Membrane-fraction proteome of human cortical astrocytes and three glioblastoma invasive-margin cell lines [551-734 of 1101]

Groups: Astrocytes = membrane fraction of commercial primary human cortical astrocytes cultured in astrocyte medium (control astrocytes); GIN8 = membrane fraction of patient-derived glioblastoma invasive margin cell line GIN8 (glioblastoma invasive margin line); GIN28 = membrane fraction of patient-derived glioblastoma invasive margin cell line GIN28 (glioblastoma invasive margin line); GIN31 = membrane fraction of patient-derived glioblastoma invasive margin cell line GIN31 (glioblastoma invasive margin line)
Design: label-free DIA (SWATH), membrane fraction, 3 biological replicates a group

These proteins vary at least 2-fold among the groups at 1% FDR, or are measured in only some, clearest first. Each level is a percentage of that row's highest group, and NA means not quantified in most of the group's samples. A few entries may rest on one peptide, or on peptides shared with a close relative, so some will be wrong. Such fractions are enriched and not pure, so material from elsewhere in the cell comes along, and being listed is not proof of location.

gene	Astrocytes	GIN8	GIN28	GIN31
EHD1	42	76	64	100
UTRN	47	80	42	100
GPX4	45	38	48	100
CERS2	86	93	42	100
BACE2	NA	50	28	100
SNRPD3	100	40	58	31
PDAP1	32	62	70	100
CHMP2B	38	79	30	100
SCAMP3	48	100	37	80
GBE1	69	40	100	87
ABHD12	31	34	35	100
ENDOD1	100	41	45	99
GOLGA2	30	73	100	61
CNDP2	89	66	100	41
HMGB2	72	32	59	100
IMPDH2	50	41	100	40
DEGS1	78	78	34	100
AKR7A2	61	35	100	52
TXNDC5	47	46	77	100
ITGA7	33	42	NA	100
PRORP	100	51	31	41
GOLGA4	66	26	43	100
EHD2	49	44	100	84
SEPTIN9	83	73	100	40
MRPL1	100	52	27	39
PCK2	33	32	100	NA
RCC2	74	53	100	38
UFD1	44	100	74	41
ECHS1	100	62	54	33
LDHB	100	93	78	43
PSMA5	60	55	100	35
PCNA	45	100	86	82
FABP5	100	NA	41	NA
COL4A2	48	36	NA	100
HSPA13	29	70	47	100
MCM3	54	65	100	39
MAP1LC3A	100	49	41	87
UBXN6	67	37	52	100
PGRMC1	37	71	76	100
SET	68	80	100	42
CNPY4	36	87	100	97
COPG1	73	41	100	51
PYCR2	100	36	78	53
MAN2B1	45	100	35	42
PTGR1	50	100	68	38
MICU1	100	40	35	55
ITGB6	66	100	44	59
C11orf68	43	39	100	38
HSD17B4	100	96	71	41
CCAR2	39	56	100	32
GLG1	100	36	54	58
SNRPD2	100	40	60	35
GLRX3	59	100	58	41
ABCE1	70	32	100	49
DARS2	82	100	39	47
G6PD	100	77	70	40
RAB6B	NA	100	NA	28
ZDHHC20	48	84	41	100
MYO6	100	74	42	86
FBN1	54	100	41	33
GOLGB1	33	59	56	100
VANGL1	32	100	NA	64
SMU1	100	28	38	NA
ITGA5	43	96	100	65
MFGE8	56	73	38	100
CYB561D2	37	46	73	100
BCCIP	67	42	100	30
NCSTN	86	100	44	100
AKR1A1	44	86	100	55
SUPT16H	100	42	35	NA
TIMP2	44	73	33	100
RAC1	45	75	59	100
SLC25A1	100	43	45	50
DNAJC8	39	100	83	67
CHMP6	39	100	87	40
NEK7	56	57	39	100
SPECC1	NA	100	38	76
EIF2A	41	67	100	73
FRMD6	60	69	31	100
RBBP4	92	71	100	34
LPGAT1	80	100	30	88
POMGNT1	63	78	34	100
TMEM63A	34	66	NA	100
CEP41	33	98	72	100
EZR	77	100	44	96
CHMP1A	71	74	44	100
LRRC47	60	42	100	76
BPNT1	83	100	33	57
GYS1	52	36	93	100
DDX21	86	39	100	62
TIA1	100	58	34	44
OCIAD1	100	75	78	36
TIMP1	40	100	30	51
MICOS10	100	41	81	32
COPB2	55	42	100	51
IQGAP3	39	100	NA	91
HSPA5	33	44	100	38
FITM2	35	74	40	100
ATP6AP1	66	68	36	100
NFIC	65	32	87	100
PSMA6	66	54	100	43
CHMP4B	39	100	61	76
GALNT1	100	52	39	52
TKT	92	70	100	41
MICAL1	100	54	34	77
FKBP9	54	75	40	100
RBM39	88	100	70	38
LRPAP1	49	48	54	100
TMEM126B	94	37	NA	100
SNX27	70	100	34	65
CSRP1	100	68	32	80
GLA	NA	100	33	NA
ALDH7A1	100	81	76	41
CUL2	70	100	50	37
NOL6	100	32	70	73
TCIRG1	100	49	NA	40
SUB1	40	61	100	36
SSB	100	62	100	45
TMBIM1	46	32	41	100
PPP3CA	34	100	91	45
TMEM109	34	49	92	100
RUVBL1	62	48	100	35
REXO2	76	38	100	68
SLC16A1	65	96	100	41
PRKACA	40	100	51	82
JAM2	37	100	87	85
EMC10	59	38	56	100
MAP4K4	100	98	63	43
PALS1	54	74	32	100
TARS1	96	69	100	34
HADHA	100	63	58	39
HSPH1	41	52	100	85
SLC19A1	NA	100	33	42
OCRL	60	54	42	100
CPQ	35	66	77	100
AHNAK	37	45	32	100
CD46	45	82	40	100
COQ8B	100	32	42	NA
HK2	100	34	84	NA
HMGB3	100	49	31	64
SEC31A	97	82	43	100
CAPN2	100	57	45	58
PKN2	80	100	NA	32
SNAP23	100	78	44	97
TAP1	44	100	65	78
SEC23A	100	44	81	61
NIP7	100	40	88	97
CHORDC1	35	69	100	61
VAMP3	44	55	46	100
UBE2E3/UBE2E2	62	64	100	37
ITGB1	67	100	44	59
APEX1	100	77	82	45
ECI2	100	50	38	60
ANP32B	65	70	100	40
PROCR	37	100	41	45
ERP29	45	100	59	51
FSCN1	100	98	45	77
IDH2	100	60	51	42
SNRPD1	100	34	65	46
TMX4	34	100	45	87
HNRNPD	100	77	42	64
LAMTOR1	56	77	44	100
SCAMP4	45	44	59	100
SPTLC2	100	41	45	60
TARS2	100	88	35	70
MGLL	57	100	39	82
MAP2K3	38	48	36	100
PHLDA1	63	100	32	NA
TMEM41B	100	37	NA	NA
SERINC1	41	53	38	100
RBM4B	97	58	100	41
HADHB	100	67	61	38
HSDL1	100	36	40	34
AFG3L2	100	69	61	40
PFKP	100	57	76	37
UGDH	70	40	100	36
GNPNAT1	100	40	49	47
GSTZ1	NA	57	100	38
PDP1	100	66	42	80
TNS3	51	100	42	97
CLCN7	62	75	44	100
DPY19L1	43	38	45	100
VIM	43	100	61	44
TOR4A	100	37	NA	80